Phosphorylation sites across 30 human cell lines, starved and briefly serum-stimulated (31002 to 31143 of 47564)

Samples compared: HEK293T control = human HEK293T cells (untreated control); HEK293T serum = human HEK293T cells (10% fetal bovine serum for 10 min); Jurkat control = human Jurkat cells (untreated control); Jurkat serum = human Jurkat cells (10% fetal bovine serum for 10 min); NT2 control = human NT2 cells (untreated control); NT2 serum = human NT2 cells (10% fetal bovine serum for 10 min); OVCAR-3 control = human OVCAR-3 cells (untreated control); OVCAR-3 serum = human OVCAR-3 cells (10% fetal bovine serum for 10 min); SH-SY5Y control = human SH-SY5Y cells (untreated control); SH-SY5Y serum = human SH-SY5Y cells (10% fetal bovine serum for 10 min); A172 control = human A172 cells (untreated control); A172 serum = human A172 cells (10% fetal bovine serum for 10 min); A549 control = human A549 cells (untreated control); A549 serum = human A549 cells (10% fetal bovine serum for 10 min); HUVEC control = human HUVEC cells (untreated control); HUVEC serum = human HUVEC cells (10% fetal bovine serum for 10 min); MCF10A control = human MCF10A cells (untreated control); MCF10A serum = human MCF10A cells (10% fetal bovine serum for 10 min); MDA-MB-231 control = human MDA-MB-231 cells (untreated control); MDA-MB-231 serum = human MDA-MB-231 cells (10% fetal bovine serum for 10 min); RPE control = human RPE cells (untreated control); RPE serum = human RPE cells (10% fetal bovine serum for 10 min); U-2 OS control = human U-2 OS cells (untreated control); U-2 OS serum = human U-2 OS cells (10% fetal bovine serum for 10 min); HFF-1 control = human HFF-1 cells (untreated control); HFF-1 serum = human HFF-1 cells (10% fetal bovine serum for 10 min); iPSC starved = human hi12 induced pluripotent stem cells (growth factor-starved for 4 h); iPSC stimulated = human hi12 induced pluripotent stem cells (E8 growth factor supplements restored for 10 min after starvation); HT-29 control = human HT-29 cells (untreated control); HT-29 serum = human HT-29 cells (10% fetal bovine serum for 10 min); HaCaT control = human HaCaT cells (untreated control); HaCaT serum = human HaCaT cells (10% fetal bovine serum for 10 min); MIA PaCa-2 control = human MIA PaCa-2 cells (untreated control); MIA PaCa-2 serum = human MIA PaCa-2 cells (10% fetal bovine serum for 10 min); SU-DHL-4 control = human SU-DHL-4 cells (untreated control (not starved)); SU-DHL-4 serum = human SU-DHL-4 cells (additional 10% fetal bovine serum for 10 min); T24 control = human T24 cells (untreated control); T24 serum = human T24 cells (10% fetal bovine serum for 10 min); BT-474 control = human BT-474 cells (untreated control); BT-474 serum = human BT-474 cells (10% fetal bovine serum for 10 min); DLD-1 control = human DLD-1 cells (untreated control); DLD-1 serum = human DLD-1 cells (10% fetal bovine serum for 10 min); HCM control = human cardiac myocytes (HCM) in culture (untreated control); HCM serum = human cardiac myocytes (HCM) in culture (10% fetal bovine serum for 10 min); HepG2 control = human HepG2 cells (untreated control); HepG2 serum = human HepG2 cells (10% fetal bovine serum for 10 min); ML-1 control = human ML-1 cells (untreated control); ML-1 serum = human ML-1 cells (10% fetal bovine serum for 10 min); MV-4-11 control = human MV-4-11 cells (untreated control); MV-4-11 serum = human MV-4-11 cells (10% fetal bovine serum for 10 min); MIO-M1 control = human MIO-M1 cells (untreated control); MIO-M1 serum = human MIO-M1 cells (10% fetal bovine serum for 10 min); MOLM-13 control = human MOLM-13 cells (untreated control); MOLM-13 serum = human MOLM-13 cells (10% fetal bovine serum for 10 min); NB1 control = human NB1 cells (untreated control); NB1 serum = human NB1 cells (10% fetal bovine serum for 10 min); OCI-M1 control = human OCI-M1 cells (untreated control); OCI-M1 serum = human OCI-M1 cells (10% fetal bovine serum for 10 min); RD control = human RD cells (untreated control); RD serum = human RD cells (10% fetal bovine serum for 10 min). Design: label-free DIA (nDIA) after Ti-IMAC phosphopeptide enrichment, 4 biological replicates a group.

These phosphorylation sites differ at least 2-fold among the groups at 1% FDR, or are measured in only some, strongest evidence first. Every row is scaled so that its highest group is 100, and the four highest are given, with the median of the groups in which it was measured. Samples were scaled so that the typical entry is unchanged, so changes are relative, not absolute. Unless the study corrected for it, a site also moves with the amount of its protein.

- Cysteine-rich protein 2-binding protein (KAT14 T485) [Q9H8E8] | BT-474 control (100), MV-4-11 serum (93), MV-4-11 control (78), NT2 control (73), median of 24 (36)
- Signal transducing adapter molecule 1 (STAM S156) [Q92783] | SH-SY5Y serum (100), SH-SY5Y control (95), HT-29 serum (72), T24 serum (72), median of 12 (10)
- Partitioning defective 3 homolog (PARD3 S837) [Q8TEW0] | DLD-1 control (100), DLD-1 serum (86), HEK293T control (48), HCM control (28), median of 6 (28)
- Anaphase-promoting complex subunit 1 (ANAPC1 S1347) [Q9H1A4] | SU-DHL-4 control (100), SU-DHL-4 serum (62), HaCaT control (17), Jurkat serum (16), median of 12 (7)
- Annexin A5 (ANXA5 T200) [P08758] | MOLM-13 serum (100), ML-1 control (98), MOLM-13 control (79), ML-1 serum (74), median of 10 (36)
- Protein MTSS 1 (MTSS1 S721) [O43312] | OCI-M1 serum (100), OCI-M1 control (90), HUVEC serum (3), HUVEC control (<1)
- WD repeat-containing protein 48 (WDR48 S586) [Q8TAF3] | SU-DHL-4 control (100), SU-DHL-4 serum (52), HUVEC control (32), HUVEC serum (30), median of 12 (15)
- Zinc finger protein 638 (ZNF638 S1052) [Q14966] | MOLM-13 serum (100), MOLM-13 control (96), OCI-M1 control (26), HepG2 serum (23), median of 12 (10)
- Chondroitin sulfate proteoglycan 5 (CSPG5 S543) [O95196] | OVCAR-3 serum (100), OVCAR-3 control (100), HEK293T control (9), U-2 OS serum (6), median of 6 (6)
- Intraflagellar transport protein 57 homolog (IFT57 S347) [Q9NWB7] | OVCAR-3 serum (100), HFF-1 serum (33), MCF10A serum (14), MIA PaCa-2 serum (12), median of 18 (7)
- Origin recognition complex subunit 1 (ORC1 S383) [Q13415] | MDA-MB-231 serum (100), MIO-M1 serum (100), MCF10A serum (73), T24 serum (37), median of 14 (23)
- Vasodilator-stimulated phosphoprotein (VASP T316) [P50552] | T24 serum (100), T24 control (58), HaCaT serum (56), HaCaT control (39), median of 6 (39)
- Kinesin-1 heavy chain (KIF5B T357) [P33176] | HUVEC serum (100), HUVEC control (70), A172 control (19), A549 serum (17), median of 8 (11)
- Apoptosis-stimulating of p53 protein 2 (TP53BP2 Y664) [Q13625] | HaCaT serum (100), SH-SY5Y control (79), A172 serum (49), RD serum (43), median of 54 (18)
- Ataxin-2-like protein (ATXN2L S594) [Q8WWM7] | HepG2 control (100), NT2 control (100), NT2 serum (93), A549 control (92), median of 60 (54)
- Protein 4.1 (EPB41 S56) [P11171] | SH-SY5Y control (100), SH-SY5Y serum (79), NT2 control (21), Jurkat control (20), median of 14 (12)
- Synaptopodin (SYNPO Y789) [Q8N3V7] | HUVEC control (100), U-2 OS serum (60), HUVEC serum (32), HFF-1 control (27), median of 20 (6)
- Lanosterol 14-alpha demethylase (CYP51A1 S410) [Q16850] | OCI-M1 control (100), OCI-M1 serum (74), HepG2 serum (12), HepG2 control (1)
- Protein phosphatase 1 regulatory subunit 29 (ELFN2 S672) [Q5R3F8] | U-2 OS serum (100), OVCAR-3 serum (45), T24 serum (23), U-2 OS control (19), median of 6 (19)
- C2 domain-containing protein 2 (C2CD2 S457) [Q9Y426] | HCM control (100), HCM serum (41), MIO-M1 serum (33), MIA PaCa-2 serum (23), median of 10 (15)
- Metalloreductase STEAP3 (STEAP3 S469) [Q658P3] | MIO-M1 serum (100), HCM serum (57), MCF10A serum (45), HCM control (34), median of 10 (8)
- Pre-mRNA-processing factor 6 (PRPF6 Y222) [O94906] | HepG2 serum (100), DLD-1 serum (98), HepG2 control (90), iPSC starved (74), median of 34 (38)
- Thioredoxin-dependent peroxide reductase, mitochondrial (PRDX3 S199) [P30048] | SU-DHL-4 serum (100), SU-DHL-4 control (93), NB1 serum (47), ML-1 control (33), median of 24 (13)
- Activator of 90 kDa heat shock protein ATPase homolog 1 (AHSA1 S218) [O95433] | MOLM-13 serum (100), MOLM-13 control (88), OCI-M1 serum (42), OCI-M1 control (35), median of 6 (35)
- Caldesmon (CALD1 S774) [Q05682] | HCM control (100), HCM serum (70), HUVEC control (56), HUVEC serum (35), median of 8 (35)
- Protein AHNAK2 (AHNAK2 S3692) [Q8IVF2] | HFF-1 serum (100), A172 serum (91), RPE serum (29), A172 control (15), median of 8 (5)
- Myeloid-associated differentiation marker (MYADM T15) [Q96S97] | HFF-1 serum (100), HFF-1 control (<1)
- Serine/threonine-protein kinase SIK3 (SIK3 Y1053) [Q9Y2K2] | HaCaT control (100), HaCaT serum (85), OCI-M1 control (75), iPSC stimulated (64), median of 20 (25)
- SLIT-ROBO Rho GTPase-activating protein 1 (SRGAP1 T1006) [Q7Z6B7] | T24 control (100), T24 serum (<1)
- Hematopoietic SH2 domain-containing protein (HSH2D S276) [Q96JZ2] | MOLM-13 control (100), MOLM-13 serum (71), SU-DHL-4 serum (5), SU-DHL-4 control (4)
- Small ribosomal subunit protein uS11 (RPS14 T107) [P62263] | MOLM-13 serum (100), MOLM-13 control (81), OCI-M1 serum (28), OCI-M1 control (24), median of 10 (20)
- Tripartite motif-containing protein 29 (TRIM29 S104) [Q14134] | HaCaT control (100), HaCaT serum (63), HT-29 serum (19), HT-29 control (17), median of 8 (10)
- Deubiquitinating protein VCPIP1 (VCPIP1 S187) [Q96JH7] | SU-DHL-4 control (100), SU-DHL-4 serum (85), MOLM-13 serum (78), MOLM-13 control (68), median of 12 (9)
- ELKS/Rab6-interacting/CAST family member 1 (ERC1 S55) [Q8IUD2] | RD serum (100), MCF10A serum (85), RD control (84), HCM control (76), median of 18 (36)
- Nuclear factor of activated T-cells, cytoplasmic 2 (NFATC2 S737) [Q13469] | SU-DHL-4 serum (100), SU-DHL-4 control (72), OVCAR-3 control (5), Jurkat control (4), median of 6 (4)
- Protein TASOR (TASOR S1193) [Q9UK61] | SU-DHL-4 serum (100), MV-4-11 serum (97), MV-4-11 control (83), MOLM-13 control (43), median of 14 (8)
- Methylcytosine dioxygenase TET3 (TET3 S687) [O43151] | BT-474 control (100), MV-4-11 control (64), MV-4-11 serum (1), BT-474 serum (<1)
- Transcription factor SOX-8 (SOX8 T230) [P57073] | RD serum (100), RD control (88), MIA PaCa-2 control (6), MIA PaCa-2 serum (<1)
- Histone acetyltransferase KAT7 (KAT7 S216) [O95251] | Jurkat serum (100), Jurkat control (86), OCI-M1 control (40), MOLM-13 control (32), median of 12 (18)
- Dedicator of cytokinesis protein 1 (DOCK1 S1760) [Q14185] | HEK293T control (100), MCF10A control (75), HEK293T serum (64), MCF10A serum (<1)
- Zinc phosphodiesterase ELAC protein 2 (ELAC2 S618) [Q9BQ52] | Jurkat serum (100), Jurkat control (98), MDA-MB-231 control (77), RD serum (52), median of 22 (26)
- Chromodomain-helicase-DNA-binding protein 6 (CHD6 S2680) [Q8TD26] | U-2 OS serum (100), MV-4-11 serum (43), MV-4-11 control (24), RD serum (23), median of 16 (5)
- Immunoglobulin superfamily DCC subclass member 4 (IGDCC4 S1062) [Q8TDY8] | MIO-M1 serum (100), RD control (80), ML-1 serum (78), ML-1 control (70), median of 10 (46)
- Protein AHNAK2 (AHNAK2 S3857) [Q8IVF2] | MCF10A serum (100), A549 serum (51), HUVEC control (47), U-2 OS serum (29), median of 18 (11)
- Intermembrane lipid transfer protein VPS13D (VPS13D Y1758) [Q5THJ4] | HEK293T control (100), HEK293T serum (16), iPSC starved (5), iPSC stimulated (<1)
- Segment polarity protein dishevelled homolog DVL-3 (DVL3 S137) [Q92997] | RPE serum (100), U-2 OS serum (73), U-2 OS control (48), Jurkat serum (40), median of 10 (33)
- Sphingosine 1-phosphate receptor 2 (S1PR2 T351) [O95136] | HCM control (100), HFF-1 control (72), HCM serum (53), HFF-1 serum (21), median of 6 (21)
- Disks large-associated protein 4 (DLGAP4 S732) [Q9Y2H0] | HT-29 serum (100), HT-29 control (99), MCF10A control (58), HUVEC control (51), median of 16 (16)
- LIM domain and actin-binding protein 1 (LIMA1 S263) [Q9UHB6] | MIO-M1 serum (100), MDA-MB-231 serum (60), MCF10A control (19), MCF10A serum (5), median of 6 (5)
- DENN domain-containing protein 4C (DENND4C S1126) [Q5VZ89] | OVCAR-3 serum (100), U-2 OS serum (71), OVCAR-3 control (2), U-2 OS control (1)
- E3 ubiquitin-protein ligase TRIP12 (TRIP12 S361) [Q14669] | A549 serum (100), U-2 OS serum (56), RD control (54), MV-4-11 control (48), median of 18 (27)
- Volume-regulated anion channel subunit LRRC8D (LRRC8D S262) [Q7L1W4] | MCF10A serum (100), MCF10A control (97), HaCaT control (87), HaCaT serum (74), median of 22 (22)
- E3 ubiquitin-protein ligase UBR4 (UBR4 S2719) [Q5T4S7] | HFF-1 control (100), HFF-1 serum (81), MCF10A control (81), HT-29 control (80), median of 60 (54)
- Uncharacterized protein C6orf132 (C6orf132 S314) [Q5T0Z8] | OVCAR-3 serum (100), HaCaT serum (65), BT-474 control (65), MCF10A serum (60), median of 8 (58)
- Pleckstrin homology-like domain family B member 2 (PHLDB2 S78) [Q86SQ0] | MIO-M1 serum (100), MDA-MB-231 serum (48), HepG2 control (29), MDA-MB-231 control (27), median of 12 (10)
- Protein Shroom3 (SHROOM3 S1100) [Q8TF72] | OVCAR-3 serum (100), OVCAR-3 control (63), DLD-1 serum (61), ML-1 serum (56), median of 8 (28)
- Girdin (CCDC88A T1535) [Q3V6T2] | MIA PaCa-2 control (100), SU-DHL-4 control (70), MDA-MB-231 serum (48), MIA PaCa-2 serum (31), median of 8 (24)
- Prolyl 4-hydroxylase subunit alpha-1 (P4HA1 T364) [P13674] | HepG2 serum (100), T24 control (72), T24 serum (51), HepG2 control (47), median of 10 (12)
- KN motif and ankyrin repeat domain-containing protein 2 (KANK2 S92) [Q63ZY3] | HFF-1 control (100), RPE control (98), RPE serum (49), HFF-1 serum (21), median of 14 (9)
- E3 ubiquitin-protein ligase RNF181 (RNF181 S70) [Q9P0P0] | MIO-M1 control (100), MDA-MB-231 control (72), ML-1 serum (65), MDA-MB-231 serum (57), median of 26 (39)
- Band 4.1-like protein 2 (EPB41L2 S718) [O43491] | HFF-1 control (100), HFF-1 serum (60), U-2 OS serum (20), NT2 control (18), median of 16 (7)
- Enhancer of polycomb homolog 1 (EPC1 T533) [Q9H2F5] | MV-4-11 serum (100), SU-DHL-4 serum (49), MV-4-11 control (39), SU-DHL-4 control (19), median of 8 (3)
- E3 ubiquitin-protein ligase RNF213 (RNF213 S82) [Q63HN8] | HaCaT serum (100), T24 serum (92), T24 control (82), HaCaT control (54), median of 10 (10)
- Golgi-specific brefeldin A-resistance guanine nucleotide exchange factor 1 (GBF1 Y1374) [Q92538] | ML-1 control (100), RPE control (80), ML-1 serum (71), MIA PaCa-2 control (69), median of 52 (20)
- tRNA (guanine(26)-N(2))-dimethyltransferase (TRMT1 S120) [Q9NXH9] | MIA PaCa-2 control (100), MIA PaCa-2 serum (92), NT2 serum (53), Jurkat control (44), median of 22 (9)
- Bridge-like lipid transfer protein family member 3A (BLTP3A S922) [Q6BDS2] | MIA PaCa-2 control (100), MIA PaCa-2 serum (97), HaCaT control (77), HEK293T control (65), median of 14 (41)
- Dedicator of cytokinesis protein 9 (DOCK9 T193) [Q9BZ29] | HUVEC control (100), HUVEC serum (42), NB1 control (40), ML-1 control (30), median of 14 (16)
- Protein FAM13A (FAM13A S302) [O94988] | HFF-1 serum (100), NB1 serum (35), U-2 OS serum (26), RPE serum (24), median of 12 (5)
- RNA-binding protein 33 (RBM33 S765) [Q96EV2] | SU-DHL-4 control (100), HT-29 control (100), HT-29 serum (95), SU-DHL-4 serum (84), median of 60 (51)
- Nuclear pore complex protein Nup214 (NUP214 S657) [P35658] | HepG2 serum (100), HepG2 control (94), NT2 control (90), iPSC starved (83), median of 60 (48)
- Transcription elongation factor A protein-like 1 (TCEAL1 S123) [Q15170] | HaCaT control (100), HaCaT serum (93), HFF-1 serum (57), HFF-1 control (29), median of 16 (8)
- Caprin-1 (CAPRIN1 S654) [Q14444] | HaCaT serum (100), HaCaT control (<1)
- Son of sevenless homolog 1 (SOS1 S1203) [Q07889] | OCI-M1 serum (100), OCI-M1 control (<1)
- Serine/arginine repetitive matrix protein 1 (SRRM1 T220) [Q8IYB3] | NT2 control (100), NT2 serum (80), SU-DHL-4 control (79), SU-DHL-4 serum (72), median of 60 (47)
- Vesicle-associated membrane protein 5 (VAMP5 T17) [O95183] | HCM control (100), HCM serum (46), HFF-1 serum (6), MIO-M1 control (2), median of 6 (2)
- mRNA export factor GLE1 (GLE1 S112) [Q53GS7] | iPSC stimulated (100), MV-4-11 control (81), iPSC starved (71), RD control (69), median of 14 (35)
- RNA-binding protein 5 (RBM5 S59) [P52756] | SU-DHL-4 serum (100), T24 serum (79), OVCAR-3 serum (65), SU-DHL-4 control (54), median of 36 (15)
- Zinc finger protein 768 (ZNF768 S144) [Q9H5H4] | OCI-M1 serum (100), MV-4-11 serum (85), OCI-M1 control (78), U-2 OS serum (65), median of 10 (33)
- SERPINE1 mRNA-binding protein 1 (SERBP1 S392) [Q8NC51] | MCF10A serum (100), MOLM-13 serum (46), MOLM-13 control (45), T24 serum (31), median of 6 (31)
- Keratin, type II cytoskeletal 5 (KRT5 S359) [P13647] | HaCaT serum (100), HaCaT control (85), MCF10A serum (7), MCF10A control (<1)
- Inositol-trisphosphate 3-kinase B (ITPKB S71) [P27987] | OVCAR-3 serum (100), Jurkat serum (70), Jurkat control (44), OVCAR-3 control (1)
- MAP kinase-activated protein kinase 3 (MAPKAPK3 T201) [Q16644] | MV-4-11 control (100), MV-4-11 serum (90), Jurkat serum (74), MCF10A serum (71), median of 6 (71)
- Unconventional myosin-Vb (MYO5B S972) [Q9ULV0] | BT-474 serum (100), BT-474 control (87), HepG2 control (13), OVCAR-3 serum (12), median of 10 (9)
- Probable ATP-dependent RNA helicase DDX5 (DDX5 S458) [P17844] | MOLM-13 control (100), MOLM-13 serum (81), Jurkat control (63), SU-DHL-4 serum (61), median of 18 (18)
- Arf-GAP with SH3 domain, ANK repeat and PH domain-containing protein 1 (ASAP1 T438) [Q9ULH1] | OVCAR-3 control (100), OVCAR-3 serum (79), HCM serum (3), HCM control (2)
- RNA-binding protein 25 (RBM25 S677) [P49756] | HFF-1 control (100), SU-DHL-4 control (91), NT2 control (90), SH-SY5Y serum (86), median of 60 (57)
- Vesicle-associated membrane protein 3 (VAMP3 T3) [Q15836] | T24 control (100), T24 serum (100), MIA PaCa-2 control (74), MIA PaCa-2 serum (65), median of 16 (22)
- Sal-like protein 3 (SALL3 S1268) [Q9BXA9] | NT2 control (100), NT2 serum (89), iPSC stimulated (32), iPSC starved (30), median of 6 (30)
- Amphiphysin (AMPH S285) [P49418] | MIO-M1 control (100), HFF-1 serum (66), MIO-M1 serum (62), A172 control (60), median of 10 (37)
- Protein FAM171B (FAM171B S700) [Q6P995] | RD control (100), DLD-1 control (62), NB1 control (46), HFF-1 control (29), median of 16 (15)
- High affinity cAMP-specific and IBMX-insensitive 3',5'-cyclic phosphodiesterase 8B (PDE8B S517) [O95263] | HFF-1 serum (100), HFF-1 control (84), NB1 serum (79), NB1 control (65), median of 14 (12)
- Spectrin beta chain, non-erythrocytic 1 (SPTBN1 S1024) [Q01082] | HUVEC serum (100), HUVEC control (77), RD control (3), RD serum (2)
- SURP and G-patch domain-containing protein 2 (SUGP2 S118) [Q8IX01] | MV-4-11 control (100), MV-4-11 serum (95), SU-DHL-4 control (59), SU-DHL-4 serum (52), median of 14 (16)
- Dedicator of cytokinesis protein 9 (DOCK9 S744) [Q9BZ29] | ML-1 serum (100), ML-1 control (99), MCF10A serum (29), OVCAR-3 control (20), median of 8 (9)
- UV-stimulated scaffold protein A (UVSSA S480) [Q2YD98] | SU-DHL-4 control (100), ML-1 serum (53), SU-DHL-4 serum (19), NT2 control (8), median of 6 (8)
- Syntabulin (SYBU S99) [Q9NX95] | A172 serum (100), A172 control (85), OCI-M1 control (72), OCI-M1 serum (67), median of 22 (25)
- Protein FAM117A (FAM117A S327) [Q9C073] | OCI-M1 control (100), OCI-M1 serum (72), NT2 serum (61), NT2 control (45), median of 12 (18)
- Diacylglycerol kinase iota (DGKI S785) [O75912] | MIO-M1 serum (100), NB1 serum (96), ML-1 serum (9), NB1 control (5), median of 6 (5)
- Delta-like protein 4 (DLL4 S564) [Q9NR61] | HUVEC serum (100), HUVEC control (83), DLD-1 control (29), DLD-1 serum (25), median of 6 (25)
- Wilms tumor protein (WT1 S273) [P19544] | MOLM-13 serum (100), MOLM-13 control (79), OCI-M1 control (59), OCI-M1 serum (57), median of 6 (57)
- Mitotic checkpoint serine/threonine-protein kinase BUB1 beta (BUB1B Y404) [O60566] | NT2 serum (100), iPSC stimulated (53), NT2 control (50), iPSC starved (49), median of 14 (12)
- B-cell lymphoma 3 protein (BCL3 S448) [P20749] | ML-1 serum (100), MIO-M1 serum (45), MIO-M1 control (37), BT-474 control (29), median of 18 (23)
- E3 ubiquitin-protein ligase HECTD1 (HECTD1 S632) [Q9ULT8] | A172 serum (100), OCI-M1 serum (91), OCI-M1 control (76), MIA PaCa-2 control (54), median of 14 (28)
- Protein PRRC2C (PRRC2C S384) [Q9Y520] | HCM control (100), HCM serum (82), RD serum (35), RD control (29), median of 20 (11)
- Zinc finger protein 40 (HIVEP1 S791) [P15822] | HEK293T control (100), BT-474 control (76), HUVEC control (39), ML-1 serum (35), median of 26 (12)
- Phosphatidylethanolamine-binding protein 1 (PEBP1 S54) [P30086] | BT-474 control (100), BT-474 serum (80), NB1 control (77), NB1 serum (55), median of 18 (23)
- Biorientation of chromosomes in cell division protein 1-like 1 (BOD1L1 S1989) [Q8NFC6] | RD serum (100), RD control (91), SU-DHL-4 serum (71), NT2 serum (39), median of 12 (28)
- Phospholipid transfer protein C2CD2L (C2CD2L S464) [O14523] | NB1 control (100), SH-SY5Y control (77), Jurkat serum (60), BT-474 control (45), median of 14 (28)
- Sorting nexin-15 (SNX15 S227) [Q9NRS6] | HepG2 serum (100), BT-474 serum (91), BT-474 control (88), HepG2 control (88), median of 60 (41)
- Heat shock 70 kDa protein 4 (HSPA4 S756) [P34932] | SU-DHL-4 control (100), SU-DHL-4 serum (91), DLD-1 control (6), DLD-1 serum (1)
- Centrosomal protein of 120 kDa (CEP120 T382) [Q8N960] | MIA PaCa-2 control (100), MCF10A control (73), T24 serum (66), MCF10A serum (53), median of 30 (10)
- THO complex subunit 2 (THOC2 S407) [Q8NI27] | SU-DHL-4 control (100), HT-29 control (99), SU-DHL-4 serum (91), MIA PaCa-2 control (80), median of 22 (52)
- Nuclear factor of activated T-cells, cytoplasmic 3 (NFATC3 S397) [Q12968] | Jurkat serum (100), Jurkat control (82), MV-4-11 control (61), OCI-M1 serum (43), median of 14 (12)
- Specifically androgen-regulated gene protein (SARG S519) [Q9BW04] | HaCaT control (100), DLD-1 control (83), MCF10A control (62), HaCaT serum (56), median of 12 (34)
- Lysosomal-trafficking regulator (LYST S2149) [Q99698] | MV-4-11 control (100), MV-4-11 serum (75), MOLM-13 control (18), MOLM-13 serum (13), median of 12 (7)
- Cell division cycle protein 27 homolog (CDC27 T446) [P30260] | T24 control (100), OCI-M1 control (79), OCI-M1 serum (71), T24 serum (<1)
- Histone H1.5 (H1-5 S61) [P16401] | Jurkat control (100), SU-DHL-4 control (76), MOLM-13 serum (71), SU-DHL-4 serum (65), median of 14 (41)
- Protein AHNAK2 (AHNAK2 S3673) [Q8IVF2] | MCF10A serum (100), MCF10A control (27), HaCaT serum (24), RPE serum (10), median of 8 (7)
- Gamma-interferon-inducible protein 16 (IFI16 T540) [Q16666] | NB1 serum (100), HCM serum (47), HCM control (1), NB1 control (<1)
- Zinc finger CCCH domain-containing protein 15 (ZC3H15 S368) [Q8WU90] | U-2 OS serum (100), MV-4-11 serum (92), HEK293T serum (87), OCI-M1 control (76), median of 28 (34)
- Small EDRK-rich factor 2 (SERF2 S41) [P84101] | OVCAR-3 control (100), OVCAR-3 serum (72), T24 control (37), HT-29 control (25), median of 18 (16)
- FYVE, RhoGEF and PH domain-containing protein 6 (FGD6 S651) [Q6ZV73] | NT2 control (100), NT2 serum (46), HT-29 control (41), A549 control (25), median of 22 (8)
- Zinc finger CCCH domain-containing protein 4 (ZC3H4 S1275) [Q9UPT8] | MCF10A control (100), Jurkat control (98), Jurkat serum (94), iPSC starved (92), median of 60 (50)
- Protein AHNAK2 (AHNAK2 S1198) [Q8IVF2] | MCF10A serum (100), MCF10A control (27), HaCaT serum (23), RPE serum (10), median of 8 (10)
- Kinesin-like protein KIF23 (KIF23 T622) [Q02241] | HCM serum (100), HCM control (93), MIO-M1 control (50), ML-1 control (45), median of 12 (35)
- Transcriptional adapter 3 (TADA3 S275) [O75528] | HepG2 serum (100), HEK293T serum (77), HepG2 control (76), MIA PaCa-2 control (74), median of 26 (16)
- Zinc finger protein 7 (ZNF7 T436) [P17097] | BT-474 control (100), BT-474 serum (92), HEK293T serum (39), iPSC starved (33), median of 12 (19)
- ATPase MORC2 (MORC2 T717) [Q9Y6X9] | OCI-M1 serum (100), DLD-1 serum (75), BT-474 control (59), iPSC starved (56), median of 22 (21)
- E3 ubiquitin-protein ligase DTX1 (DTX1 S279) [Q86Y01] | SU-DHL-4 control (100), SU-DHL-4 serum (92), A172 serum (9), A172 control (7), median of 6 (7)
- Rho guanine nucleotide exchange factor 6 (ARHGEF6 Y719) [Q15052] | HUVEC control (100), HUVEC serum (90), A549 control (63), A549 serum (27), median of 20 (11)
- Protein CDV3 homolog (CDV3 T159) [Q9UKY7] | OCI-M1 control (100), MIO-M1 control (78), OCI-M1 serum (65), iPSC stimulated (55), median of 14 (20)
- Rho GTPase-activating protein 11A (ARHGAP11A S606) [Q6P4F7] | MV-4-11 control (100), MV-4-11 serum (91), Jurkat control (31), Jurkat serum (14), median of 6 (14)
- Endothelin-converting enzyme 1 (ECE1 T25) [P42892] | RPE serum (100), MDA-MB-231 serum (77), HUVEC serum (53), U-2 OS serum (30), median of 10 (17)
- E1A-binding protein p400 (EP400 S755) [Q96L91] | MV-4-11 serum (100), MV-4-11 control (87), SH-SY5Y control (66), SU-DHL-4 control (64), median of 44 (33)
- Serine/threonine-protein kinase ULK2 (ULK2 S528) [Q8IYT8] | MIO-M1 serum (100), MIO-M1 control (23), MCF10A serum (9), SH-SY5Y serum (9), median of 8 (6)
- La-related protein 1 (LARP1 S824) [Q6PKG0] | A549 serum (100), HEK293T serum (97), MCF10A control (89), MCF10A serum (89), median of 60 (42)
- STARD3 N-terminal-like protein (STARD3NL S227) [O95772] | NT2 serum (100), NT2 control (67), HCM control (64), MOLM-13 serum (60), median of 18 (34)
- Junctional cadherin 5-associated protein (JCAD S696) [Q9P266] | HEK293T control (100), HT-29 control (40), MIA PaCa-2 control (21), HaCaT control (21), median of 12 (10)
- GRB10-interacting GYF protein 2 (GIGYF2 S23) [Q6Y7W6] | HCM control (100), HCM serum (91), HUVEC serum (69), HUVEC control (1)
- Growth arrest-specific protein 7 (GAS7 S163) [O60861] | Jurkat control (100), NT2 control (11), SU-DHL-4 control (9), SU-DHL-4 serum (7), median of 6 (7)
- RNA-binding protein 14 (RBM14 Y261) [Q96PK6] | RPE control (100), MCF10A control (67), NB1 serum (66), NB1 control (41), median of 8 (32)
- Integrin beta-1 (ITGB1 T788) [P05556] | HCM control (100), HCM serum (80), HUVEC serum (12), ML-1 control (9), median of 8 (7)